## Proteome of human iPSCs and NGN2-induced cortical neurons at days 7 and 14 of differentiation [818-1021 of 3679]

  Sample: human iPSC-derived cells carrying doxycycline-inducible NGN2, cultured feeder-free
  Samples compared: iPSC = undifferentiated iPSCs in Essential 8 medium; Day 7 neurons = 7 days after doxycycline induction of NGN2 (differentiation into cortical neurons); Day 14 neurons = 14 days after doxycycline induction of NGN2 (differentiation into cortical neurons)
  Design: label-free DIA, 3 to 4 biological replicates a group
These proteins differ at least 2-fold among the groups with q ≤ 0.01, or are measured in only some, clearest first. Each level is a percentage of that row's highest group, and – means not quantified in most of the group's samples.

ATP6V0D1 (V-type proton ATPase subunit d 1) [P61421]: iPSC = 25, Day 7 neurons = 68, Day 14 neurons = 100; CEP43 (Centrosomal protein 43) [O95684]: iPSC = 100, Day 7 neurons = 20, Day 14 neurons = 31; TGFB1 (Transforming growth factor beta-1 proprotein) [P01137]: iPSC = 14, Day 7 neurons = 100, Day 14 neurons = 62; SDSL (Serine dehydratase-like) [Q96GA7]: iPSC = 19, Day 7 neurons = 100, Day 14 neurons = 99; KLHL7 (Kelch-like protein 7) [Q8IXQ5]: iPSC = 100, Day 7 neurons = 18, Day 14 neurons = 20; MASTL (Serine/threonine-protein kinase greatwall) [Q96GX5]: iPSC = 100, Day 7 neurons = –, Day 14 neurons = 11; RRP15 (RRP15-like protein) [Q9Y3B9]: iPSC = 100, Day 7 neurons = 20, Day 14 neurons = 17; CEP170 (Centrosomal protein of 170 kDa) [Q5SW79]: iPSC = 21, Day 7 neurons = 100, Day 14 neurons = 68; CAMK1D (Calcium/calmodulin-dependent protein kinase type 1D) [Q8IU85]: iPSC = 16, Day 7 neurons = 36, Day 14 neurons = 100; PMVK (Phosphomevalonate kinase) [Q15126]: iPSC = 25, Day 7 neurons = 93, Day 14 neurons = 100; FTSJ3 (pre-rRNA 2'-O-ribose RNA methyltransferase FTSJ3) [Q8IY81]: iPSC = 100, Day 7 neurons = 29, Day 14 neurons = 24; Mgu (Uroporphyrinogen-III synthase) [P10746]: iPSC = 21, Day 7 neurons = 100, Day 14 neurons = 87; NAPA (Alpha-soluble NSF attachment protein) [P54920]: iPSC = 25, Day 7 neurons = 100, Day 14 neurons = 66; TMEM120B (Transmembrane protein 120B) [A0PK00]: iPSC = 16, Day 7 neurons = 100, Day 14 neurons = 82; CUSTOS (Protein CUSTOS) [Q96C57]: iPSC = 100, Day 7 neurons = 14, Day 14 neurons = 19; TMEM65 (Transmembrane protein 65) [Q6PI78]: iPSC = 17, Day 7 neurons = 60, Day 14 neurons = 100; NIP7 (60S ribosome subunit biogenesis protein NIP7 homolog) [Q9Y221]: iPSC = 100, Day 7 neurons = 23, Day 14 neurons = 24; OSBPL10 (Oxysterol-binding protein-related protein 10) [Q9BXB5]: iPSC = 100, Day 7 neurons = 22, Day 14 neurons = 45; DHRS7 (Dehydrogenase/reductase SDR family member 7) [Q9Y394]: iPSC = 27, Day 7 neurons = 93, Day 14 neurons = 100; TIPIN (TIMELESS-interacting protein) [Q9BVW5]: iPSC = 100, Day 7 neurons = –, Day 14 neurons = 14; WDR43 (WD repeat-containing protein 43) [Q15061]: iPSC = 100, Day 7 neurons = 28, Day 14 neurons = 23; NUS1 (Dehydrodolichyl diphosphate synthase complex subunit NUS1) [Q96E22]: iPSC = 100, Day 7 neurons = 23, Day 14 neurons = 20; SAAL1 (Protein SAAL1) [Q96ER3]: iPSC = 100, Day 7 neurons = 22, Day 14 neurons = 20; KDM2A (Lysine-specific demethylase 2A) [Q9Y2K7]: iPSC = 100, Day 7 neurons = 22, Day 14 neurons = 24; SEPHS1 (Selenide, water dikinase 1) [P49903]: iPSC = 100, Day 7 neurons = 28, Day 14 neurons = 21; DDX47 (Probable ATP-dependent RNA helicase DDX47) [Q9H0S4]: iPSC = 100, Day 7 neurons = 25, Day 14 neurons = 29; MAP4K5 (Mitogen-activated protein kinase kinase kinase kinase 5) [Q9Y4K4]: iPSC = 26, Day 7 neurons = 88, Day 14 neurons = 100; NDNF (Protein NDNF) [Q8TB73]: iPSC = –, Day 7 neurons = 13, Day 14 neurons = 100.
EML1 (Echinoderm microtubule-associated protein-like 1) [O00423]: iPSC = 22, Day 7 neurons = 79, Day 14 neurons = 100; B2M (Beta-2-microglobulin) [P61769]: iPSC = 100, Day 7 neurons = 17, Day 14 neurons = 21; DCBLD2 (Discoidin, CUB and LCCL domain-containing protein 2) [Q96PD2]: iPSC = 24, Day 7 neurons = 100, Day 14 neurons = 71; C1GALT1C1 (C1GALT1-specific chaperone 1) [Q96EU7]: iPSC = 100, Day 7 neurons = 11, Day 14 neurons = 18; SANBR (SANT and BTB domain regulator of class switch recombination) [Q6NSI8]: iPSC = 13, Day 7 neurons = 77, Day 14 neurons = 100; DCTPP1 (dCTP pyrophosphatase 1) [Q9H773]: iPSC = 100, Day 7 neurons = 19, Day 14 neurons = 19; PAFAH1B1 (Platelet-activating factor acetylhydrolase IB subunit beta) [P43034]: iPSC = 27, Day 7 neurons = 100, Day 14 neurons = 87; CCNA2 (Cyclin-A2) [P20248]: iPSC = 100, Day 7 neurons = –, Day 14 neurons = 12; BAG2 (BAG family molecular chaperone regulator 2) [O95816]: iPSC = 100, Day 7 neurons = 24, Day 14 neurons = 20; CMBL (Carboxymethylenebutenolidase homolog) [Q96DG6]: iPSC = 100, Day 7 neurons = 37, Day 14 neurons = 19; TSPAN3 (Tetraspanin-3) [O60637]: iPSC = 10, Day 7 neurons = 63, Day 14 neurons = 100; RIOK2 (Serine/threonine-protein kinase RIO2) [Q9BVS4]: iPSC = 100, Day 7 neurons = 18, Day 14 neurons = 21; ARHGEF10L (Rho guanine nucleotide exchange factor 10-like protein) [Q9HCE6]: iPSC = 17, Day 7 neurons = 100, Day 14 neurons = 99; FHL3 (Four and a half LIM domains protein 3) [Q13643]: iPSC = 100, Day 7 neurons = 30, Day 14 neurons = 21; GDAP2 (Ganglioside-induced differentiation-associated protein 2) [Q9NXN4]: iPSC = 22, Day 7 neurons = 97, Day 14 neurons = 100; MOV10 (Helicase MOV-10) [Q9HCE1]: iPSC = 100, Day 7 neurons = 26, Day 14 neurons = 26; GMIP (GEM-interacting protein) [Q9P107]: iPSC = 21, Day 7 neurons = 100, Day 14 neurons = 64; MYO9A (Unconventional myosin-IXa) [B2RTY4]: iPSC = 21, Day 7 neurons = 100, Day 14 neurons = 96; BAZ1A (Bromodomain adjacent to zinc finger domain protein 1A) [Q9NRL2]: iPSC = 100, Day 7 neurons = 23, Day 14 neurons = 27; UBAP2 (Ubiquitin-associated protein 2) [Q5T6F2]: iPSC = 100, Day 7 neurons = 30, Day 14 neurons = 19; SMAP2 (Stromal membrane-associated protein 2) [Q8WU79]: iPSC = 19, Day 7 neurons = 100, Day 14 neurons = 89; EEF2K (Eukaryotic elongation factor 2 kinase) [O00418]: iPSC = 100, Day 7 neurons = 19, Day 14 neurons = 22; PLCB3 (1-phosphatidylinositol 4,5-bisphosphate phosphodiesterase beta-3) [Q01970]: iPSC = 100, Day 7 neurons = 27, Day 14 neurons = 32; MSRA (Mitochondrial peptide methionine sulfoxide reductase) [Q9UJ68]: iPSC = 23, Day 7 neurons = 100, Day 14 neurons = 70; IMPA2 (Inositol monophosphatase 2) [O14732]: iPSC = 100, Day 7 neurons = 26, Day 14 neurons = 21; TBC1D10B (TBC1 domain family member 10B) [Q4KMP7]: iPSC = 23, Day 7 neurons = 87, Day 14 neurons = 100; CAMK4 (Calcium/calmodulin-dependent protein kinase type IV) [Q16566]: iPSC = 21, Day 7 neurons = 100, Day 14 neurons = 99; JMJD1C (Probable JmjC domain-containing histone demethylation protein 2C) [Q15652]: iPSC = 100, Day 7 neurons = 19, Day 14 neurons = 19.
SRFBP1 (Serum response factor-binding protein 1) [Q8NEF9]: iPSC = 100, Day 7 neurons = 24, Day 14 neurons = 20; AGPAT4 (1-acyl-sn-glycerol-3-phosphate acyltransferase delta) [Q9NRZ5]: iPSC = 20, Day 7 neurons = 90, Day 14 neurons = 100; FBN3 (Fibrillin-3) [Q75N90]: iPSC = 100, Day 7 neurons = –, Day 14 neurons = 12; UTP3 (Something about silencing protein 10) [Q9NQZ2]: iPSC = 100, Day 7 neurons = 32, Day 14 neurons = 25; DNAJB6 (DnaJ homolog subfamily B member 6) [O75190]: iPSC = 100, Day 7 neurons = 31, Day 14 neurons = 26; NAF1 (H/ACA ribonucleoprotein complex non-core subunit NAF1) [Q96HR8]: iPSC = 100, Day 7 neurons = 16, Day 14 neurons = 22; TRIM56 (E3 ubiquitin-protein ligase TRIM56) [Q9BRZ2]: iPSC = 100, Day 7 neurons = 18, Day 14 neurons = 28; ACAT1 (Acetyl-CoA acetyltransferase, mitochondrial) [P24752]: iPSC = 26, Day 7 neurons = 85, Day 14 neurons = 100; KSR1 (Kinase suppressor of Ras 1) [Q8IVT5]: iPSC = 24, Day 7 neurons = 100, Day 14 neurons = 89; MYBBP1A (Myb-binding protein 1A) [Q9BQG0]: iPSC = 100, Day 7 neurons = 26, Day 14 neurons = 26; BEND3 (BEN domain-containing protein 3) [Q5T5X7]: iPSC = 100, Day 7 neurons = 22, Day 14 neurons = 26; PLCB4 (1-phosphatidylinositol 4,5-bisphosphate phosphodiesterase beta-4) [Q15147]: iPSC = 17, Day 7 neurons = 100, Day 14 neurons = 45; LRFN3 (Leucine-rich repeat and fibronectin type-III domain-containing protein 3) [Q9BTN0]: iPSC = 19, Day 7 neurons = 78, Day 14 neurons = 100; FKBP9 (Peptidyl-prolyl cis-trans isomerase FKBP9) [O95302]: iPSC = 23, Day 7 neurons = 100, Day 14 neurons = 74; PPAN (Suppressor of SWI4 1 homolog) [Q9NQ55]: iPSC = 100, Day 7 neurons = 26, Day 14 neurons = 25; PRDM14 (PR domain zinc finger protein 14) [Q9GZV8]: iPSC = 100, Day 7 neurons = 21, Day 14 neurons = 16; HABP4 (Intracellular hyaluronan-binding protein 4) [Q5JVS0]: iPSC = 10, Day 7 neurons = 100, Day 14 neurons = 59; BLVRA (Biliverdin reductase A) [P53004]: iPSC = 27, Day 7 neurons = 100, Day 14 neurons = 82; FSTL1 (Follistatin-related protein 1) [Q12841]: iPSC = 100, Day 7 neurons = 27, Day 14 neurons = 20; ACTR1B (Beta-centractin) [P42025]: iPSC = 25, Day 7 neurons = 100, Day 14 neurons = 81; HMOX1 (Heme oxygenase 1) [P09601]: iPSC = 100, Day 7 neurons = 42, Day 14 neurons = 22; TMCC1 (Transmembrane and coiled-coil domains protein 1) [O94876]: iPSC = 24, Day 7 neurons = 79, Day 14 neurons = 100; STX7 (Syntaxin-7) [O15400]: iPSC = 20, Day 7 neurons = 87, Day 14 neurons = 100; LIN7A (Protein lin-7 homolog A) [O14910]: iPSC = 19, Day 7 neurons = 100, Day 14 neurons = 89; SPTLC1 (Serine palmitoyltransferase 1) [O15269]: iPSC = 100, Day 7 neurons = 26, Day 14 neurons = 33; ZWILCH (Protein zwilch homolog) [Q9H900]: iPSC = 100, Day 7 neurons = 18, Day 14 neurons = 26; LNPEP (Leucyl-cystinyl aminopeptidase) [Q9UIQ6]: iPSC = 23, Day 7 neurons = 87, Day 14 neurons = 100; GINS4 (DNA replication complex GINS protein SLD5) [Q9BRT9]: iPSC = 100, Day 7 neurons = –, Day 14 neurons = 23.
CDK5 (Cyclin-dependent kinase 5) [Q00535]: iPSC = 25, Day 7 neurons = 95, Day 14 neurons = 100; ABHD10 (Palmitoyl-protein thioesterase ABHD10, mitochondrial) [Q9NUJ1]: iPSC = 27, Day 7 neurons = 97, Day 14 neurons = 100; DCTN3 (Dynactin subunit 3) [O75935]: iPSC = 25, Day 7 neurons = 100, Day 14 neurons = 80; RYBP (RING1 and YY1-binding protein) [Q8N488]: iPSC = 100, Day 7 neurons = 32, Day 14 neurons = 18; CHST14 (Carbohydrate sulfotransferase 14) [Q8NCH0]: iPSC = 100, Day 7 neurons = 19, Day 14 neurons = 30; NEXN (Nexilin) [Q0ZGT2]: iPSC = 100, Day 7 neurons = –, Day 14 neurons = 16; CAMK2G (Calcium/calmodulin-dependent protein kinase type II subunit gamma) [Q13555]: iPSC = 18, Day 7 neurons = 76, Day 14 neurons = 100; CKAP2 (Cytoskeleton-associated protein 2) [Q8WWK9]: iPSC = 100, Day 7 neurons = –, Day 14 neurons = 20; USP30 (Ubiquitin carboxyl-terminal hydrolase 30) [Q70CQ3]: iPSC = 17, Day 7 neurons = 79, Day 14 neurons = 100; KIF3B (Kinesin-like protein KIF3B) [O15066]: iPSC = 25, Day 7 neurons = 90, Day 14 neurons = 100; ESF1 (ESF1 homolog) [Q9H501]: iPSC = 100, Day 7 neurons = 23, Day 14 neurons = 23; ACTR1A (Alpha-centractin) [P61163]: iPSC = 24, Day 7 neurons = 100, Day 14 neurons = 83; PPP6R2 (Serine/threonine-protein phosphatase 6 regulatory subunit 2) [O75170]: iPSC = 24, Day 7 neurons = 100, Day 14 neurons = 80; SNX15 (Sorting nexin-15) [Q9NRS6]: iPSC = 25, Day 7 neurons = 100, Day 14 neurons = 94; SARS1 (Serine--tRNA ligase, cytoplasmic) [P49591]: iPSC = 23, Day 7 neurons = 100, Day 14 neurons = 76; ZIC2 (Zinc finger protein ZIC 2) [O95409]: iPSC = 100, Day 7 neurons = 18, Day 14 neurons = 19; NCOA7 (Nuclear receptor coactivator 7) [Q8NI08]: iPSC = 15, Day 7 neurons = 73, Day 14 neurons = 100; YWHAG (14-3-3 protein gamma) [P61981]: iPSC = 26, Day 7 neurons = 100, Day 14 neurons = 88; SEC24D (Protein transport protein Sec24D) [O94855]: iPSC = 100, Day 7 neurons = 35, Day 14 neurons = 23; SACS (Sacsin) [Q9NZJ4]: iPSC = 27, Day 7 neurons = 87, Day 14 neurons = 100; RUSF1 (RUS family member 1) [Q96GQ5]: iPSC = 27, Day 7 neurons = 80, Day 14 neurons = 100; PLEKHH3 (Pleckstrin homology domain-containing family H member 3) [Q7Z736]: iPSC = 19, Day 7 neurons = 91, Day 14 neurons = 100; ATP1A3 (Sodium/potassium-transporting ATPase subunit alpha-3) [P13637]: iPSC = 13, Day 7 neurons = 73, Day 14 neurons = 100; VAT1 (Synaptic vesicle membrane protein VAT-1 homolog) [Q99536]: iPSC = 23, Day 7 neurons = 96, Day 14 neurons = 100; UBASH3B (Ubiquitin-associated and SH3 domain-containing protein B) [Q8TF42]: iPSC = 18, Day 7 neurons = 40, Day 14 neurons = 100; SLC25A46 (Mitochondrial outer membrane protein SLC25A46) [Q96AG3]: iPSC = 23, Day 7 neurons = 73, Day 14 neurons = 100; DHFR (Dihydrofolate reductase) [P00374]: iPSC = 100, Day 7 neurons = –, Day 14 neurons = 16; MMAA (Methylmalonic aciduria type A protein, mitochondrial) [Q8IVH4]: iPSC = 25, Day 7 neurons = 86, Day 14 neurons = 100.
RAB43 (Ras-related protein Rab-43) [Q86YS6]: iPSC = 100, Day 7 neurons = –, Day 14 neurons = 20; SNX18 (Sorting nexin-18) [Q96RF0]: iPSC = 22, Day 7 neurons = 100, Day 14 neurons = 61; AP1M2 (AP-1 complex subunit mu-2) [Q9Y6Q5]: iPSC = 100, Day 7 neurons = 11, Day 14 neurons = –; RAP1GDS1 (Rap1 GTPase-GDP dissociation stimulator 1) [P52306]: iPSC = 26, Day 7 neurons = 100, Day 14 neurons = 89; SMC2 (Structural maintenance of chromosomes protein 2) [O95347]: iPSC = 100, Day 7 neurons = 27, Day 14 neurons = 41; SCD (Stearoyl-CoA desaturase) [O00767]: iPSC = 100, Day 7 neurons = 22, Day 14 neurons = 20; DNTTIP2 (Deoxynucleotidyltransferase terminal-interacting protein 2) [Q5QJE6]: iPSC = 100, Day 7 neurons = 32, Day 14 neurons = 26; TRAF3 (TNF receptor-associated factor 3) [Q13114]: iPSC = 17, Day 7 neurons = 87, Day 14 neurons = 100; WDR13 (WD repeat-containing protein 13) [Q9H1Z4]: iPSC = 26, Day 7 neurons = 100, Day 14 neurons = 91; FN1 (Fibronectin) [P02751]: iPSC = 100, Day 7 neurons = –, Day 14 neurons = 15; SOD2 (Superoxide dismutase [Mn], mitochondrial) [P04179]: iPSC = 25, Day 7 neurons = 78, Day 14 neurons = 100; MAP4K4 (Mitogen-activated protein kinase kinase kinase kinase 4) [O95819]: iPSC = 27, Day 7 neurons = 100, Day 14 neurons = 86; COA4 (Cytochrome c oxidase assembly factor 4 homolog, mitochondrial) [Q9NYJ1]: iPSC = 100, Day 7 neurons = 12, Day 14 neurons = 14; SURF6 (Surfeit locus protein 6) [O75683]: iPSC = 100, Day 7 neurons = 36, Day 14 neurons = 22; PIP4P2 (Type 2 phosphatidylinositol 4,5-bisphosphate 4-phosphatase) [Q8N4L2]: iPSC = 26, Day 7 neurons = 82, Day 14 neurons = 100; ZNF185 (Zinc finger protein 185) [O15231]: iPSC = 100, Day 7 neurons = 16, Day 14 neurons = 16; ECE1 (Endothelin-converting enzyme 1) [P42892]: iPSC = 100, Day 7 neurons = 24, Day 14 neurons = 37; AHNAK (Neuroblast differentiation-associated protein AHNAK) [Q09666]: iPSC = 100, Day 7 neurons = 22, Day 14 neurons = 21; CTSB (Cathepsin B) [P07858]: iPSC = 24, Day 7 neurons = 81, Day 14 neurons = 100; G3BP1 (Ras GTPase-activating protein-binding protein 1) [Q13283]: iPSC = 100, Day 7 neurons = 33, Day 14 neurons = 24; SPIRE1 (Protein spire homolog 1) [Q08AE8]: iPSC = 22, Day 7 neurons = 74, Day 14 neurons = 100; EPB41L2 (Band 4.1-like protein 2) [O43491]: iPSC = 100, Day 7 neurons = 24, Day 14 neurons = 25; EMG1 (Ribosomal RNA small subunit methyltransferase NEP1) [Q92979]: iPSC = 100, Day 7 neurons = 27, Day 14 neurons = 24; MOB3A (MOB kinase activator 3A) [Q96BX8]: iPSC = 21, Day 7 neurons = 100, Day 14 neurons = 82; TMEM30A (Cell cycle control protein 50A) [Q9NV96]: iPSC = 24, Day 7 neurons = 60, Day 14 neurons = 100; NCL (Nucleolin) [P19338]: iPSC = 100, Day 7 neurons = 32, Day 14 neurons = 25; NOA1 (Nitric oxide-associated protein 1) [Q8NC60]: iPSC = 100, Day 7 neurons = 23, Day 14 neurons = 27; MAP7D2 (MAP7 domain-containing protein 2) [Q96T17]: iPSC = –, Day 7 neurons = 20, Day 14 neurons = 100.
ELL (RNA polymerase II elongation factor ELL) [P55199]: iPSC = 100, Day 7 neurons = 21, Day 14 neurons = 23; CASP6 (Caspase-6) [P55212]: iPSC = 100, Day 7 neurons = 17, Day 14 neurons = 17; PPIP5K2 (Inositol hexakisphosphate and diphosphoinositol-pentakisphosphate kinase 2) [O43314]: iPSC = 28, Day 7 neurons = 89, Day 14 neurons = 100; ADGRG2 (Adhesion G-protein coupled receptor G2) [Q8IZP9]: iPSC = 52, Day 7 neurons = 20, Day 14 neurons = 100; DPYSL3 (Dihydropyrimidinase-related protein 3) [Q14195]: iPSC = 22, Day 7 neurons = 76, Day 14 neurons = 100; FAM171A1 (Protein FAM171A1) [Q5VUB5]: iPSC = 19, Day 7 neurons = 100, Day 14 neurons = 91; CTBP1 (C-terminal-binding protein 1) [Q13363]: iPSC = 29, Day 7 neurons = 89, Day 14 neurons = 100; PRKAR2A (cAMP-dependent protein kinase type II-alpha regulatory subunit) [P13861]: iPSC = 26, Day 7 neurons = 98, Day 14 neurons = 100; GNB1 (Guanine nucleotide-binding protein G(I)/G(S)/G(T) subunit beta-1) [P62873]: iPSC = 29, Day 7 neurons = 88, Day 14 neurons = 100; TUBB4B (Tubulin beta-4B chain) [P68371]: iPSC = 27, Day 7 neurons = 95, Day 14 neurons = 100; ITPK1 (Inositol-tetrakisphosphate 1-kinase) [Q13572]: iPSC = 100, Day 7 neurons = 27, Day 14 neurons = 31; CRTC1 (CREB-regulated transcription coactivator 1) [Q6UUV9]: iPSC = 23, Day 7 neurons = 88, Day 14 neurons = 100; TRDMT1 (tRNA (cytosine(38)-C(5))-methyltransferase) [O14717]: iPSC = 100, Day 7 neurons = 13, Day 14 neurons = 15; SELENOM (Selenoprotein M) [Q8WWX9]: iPSC = 23, Day 7 neurons = 100, Day 14 neurons = 23; NOP14 (Nucleolar protein 14) [P78316]: iPSC = 100, Day 7 neurons = 28, Day 14 neurons = 26; RRM1 (Ribonucleoside-diphosphate reductase large subunit) [P23921]: iPSC = 100, Day 7 neurons = 27, Day 14 neurons = 38; CD320 (CD320 antigen) [Q9NPF0]: iPSC = 100, Day 7 neurons = 23, Day 14 neurons = 23; FKBP10 (Peptidyl-prolyl cis-trans isomerase FKBP10) [Q96AY3]: iPSC = 100, Day 7 neurons = 28, Day 14 neurons = 36; TPD52 (Tumor protein D52) [P55327]: iPSC = 24, Day 7 neurons = 100, Day 14 neurons = 48; GPC4 (Glypican-4) [O75487]: iPSC = 100, Day 7 neurons = 25, Day 14 neurons = 70; EGFR (Epidermal growth factor receptor) [P00533]: iPSC = 26, Day 7 neurons = 96, Day 14 neurons = 100; HTRA1 (Serine protease HTRA1) [Q92743]: iPSC = 13, Day 7 neurons = –, Day 14 neurons = 100; GFRA1 (GDNF family receptor alpha-1) [P56159]: iPSC = 13, Day 7 neurons = 100, Day 14 neurons = 83; PRKRA (Interferon-inducible double-stranded RNA-dependent protein kinase activator A) [O75569]: iPSC = 30, Day 7 neurons = 90, Day 14 neurons = 100; P3H4 (Endoplasmic reticulum protein SC65) [Q92791]: iPSC = 100, Day 7 neurons = 15, Day 14 neurons = 23; TOP3A (DNA topoisomerase 3-alpha) [Q13472]: iPSC = 100, Day 7 neurons = 22, Day 14 neurons = 37; PRDX6 (Peroxiredoxin-6) [P30041]: iPSC = 100, Day 7 neurons = 41, Day 14 neurons = 26; MPDZ (Multiple PDZ domain protein) [O75970]: iPSC = 100, Day 7 neurons = 18, Day 14 neurons = 43.
EPPK1 (Epiplakin) [P58107]: iPSC = 100, Day 7 neurons = 13, Day 14 neurons = 19; SLC35E2B (Solute carrier family 35 member E2B) [P0CK96]: iPSC = 19, Day 7 neurons = 86, Day 14 neurons = 100; PTPRG (Receptor-type tyrosine-protein phosphatase gamma) [P23470]: iPSC = 29, Day 7 neurons = 100, Day 14 neurons = 79; LDB1 (LIM domain-binding protein 1) [Q86U70]: iPSC = 23, Day 7 neurons = 100, Day 14 neurons = 68; BCLAF3 (BCLAF1 and THRAP3 family member 3) [A2AJT9]: iPSC = 23, Day 7 neurons = 89, Day 14 neurons = 100; GBA1 (Lysosomal acid glucosylceramidase) [P04062]: iPSC = 22, Day 7 neurons = 100, Day 14 neurons = 84; EXT1 (Exostosin-1) [Q16394]: iPSC = 17, Day 7 neurons = 64, Day 14 neurons = 100; NUDT3 (Diphosphoinositol polyphosphate phosphohydrolase 1) [O95989]: iPSC = 25, Day 7 neurons = 78, Day 14 neurons = 100; ARMCX3 (Armadillo repeat-containing X-linked protein 3) [Q9UH62]: iPSC = 26, Day 7 neurons = 100, Day 14 neurons = 90; PHAF1 (Phagosome assembly factor 1) [Q9BSU1]: iPSC = 22, Day 7 neurons = 100, Day 14 neurons = 97; TRIP13 (Pachytene checkpoint protein 2 homolog) [Q15645]: iPSC = 100, Day 7 neurons = 24, Day 14 neurons = 34; GTSE1 (G2 and S phase-expressed protein 1) [Q9NYZ3]: iPSC = 100, Day 7 neurons = –, Day 14 neurons = 14; ROBO1 (Roundabout homolog 1) [Q9Y6N7]: iPSC = 26, Day 7 neurons = 69, Day 14 neurons = 100; P4HA1 (Prolyl 4-hydroxylase subunit alpha-1) [P13674]: iPSC = 100, Day 7 neurons = 24, Day 14 neurons = 38; CNTN2 (Contactin-2) [Q02246]: iPSC = –, Day 7 neurons = 100, Day 14 neurons = 20; PTMS (Parathymosin) [P20962]: iPSC = 19, Day 7 neurons = 100, Day 14 neurons = 66; DOCK4 (Dedicator of cytokinesis protein 4) [Q8N1I0]: iPSC = 25, Day 7 neurons = 100, Day 14 neurons = 82; HOOK3 (Protein Hook homolog 3) [Q86VS8]: iPSC = 25, Day 7 neurons = 100, Day 14 neurons = 77; HSPA2 (Heat shock-related 70 kDa protein 2) [P54652]: iPSC = 26, Day 7 neurons = 100, Day 14 neurons = 39; LARP6 (La-related protein 6) [Q9BRS8]: iPSC = 14, Day 7 neurons = 63, Day 14 neurons = 100; PODXL2 (Podocalyxin-like protein 2) [Q9NZ53]: iPSC = 15, Day 7 neurons = 64, Day 14 neurons = 100; NLE1 (Notchless protein homolog 1) [Q9NVX2]: iPSC = 100, Day 7 neurons = 33, Day 14 neurons = 28; PRDX5 (Peroxiredoxin-5, mitochondrial) [P30044]: iPSC = 28, Day 7 neurons = 99, Day 14 neurons = 100; DDHD2 (Triacylglycerol hydrolase DDHD2) [O94830]: iPSC = 19, Day 7 neurons = 86, Day 14 neurons = 100; ASMTL (Probable bifunctional dTTP/UTP pyrophosphatase/methyltransferase protein) [O95671]: iPSC = 28, Day 7 neurons = 100, Day 14 neurons = 91; TTC4 (Tetratricopeptide repeat protein 4) [O95801]: iPSC = 100, Day 7 neurons = 25, Day 14 neurons = 29; CHEK2 (Serine/threonine-protein kinase Chk2) [O96017]: iPSC = 100, Day 7 neurons = 23, Day 14 neurons = 27; PHF3 (PHD finger protein 3) [Q92576]: iPSC = 100, Day 7 neurons = 32, Day 14 neurons = 24.
EBNA1BP2 (Probable rRNA-processing protein EBP2) [Q99848]: iPSC = 100, Day 7 neurons = 33, Day 14 neurons = 27; ARRB2 (Beta-arrestin-2) [P32121]: iPSC = 24, Day 7 neurons = 100, Day 14 neurons = 97; JPH1 (Junctophilin-1) [Q9HDC5]: iPSC = 100, Day 7 neurons = 14, Day 14 neurons = –; IQGAP2 (Ras GTPase-activating-like protein IQGAP2) [Q13576]: iPSC = 100, Day 7 neurons = 29, Day 14 neurons = 36; ARFGEF3 (Brefeldin A-inhibited guanine nucleotide-exchange protein 3) [Q5TH69]: iPSC = 27, Day 7 neurons = 74, Day 14 neurons = 100; PCK2 (Phosphoenolpyruvate carboxykinase [GTP], mitochondrial) [Q16822]: iPSC = 25, Day 7 neurons = 99, Day 14 neurons = 100; NOM1 (Nucleolar MIF4G domain-containing protein 1) [Q5C9Z4]: iPSC = 100, Day 7 neurons = 22, Day 14 neurons = 29; PMS1 (PMS1 protein homolog 1) [P54277]: iPSC = 100, Day 7 neurons = 23, Day 14 neurons = 23.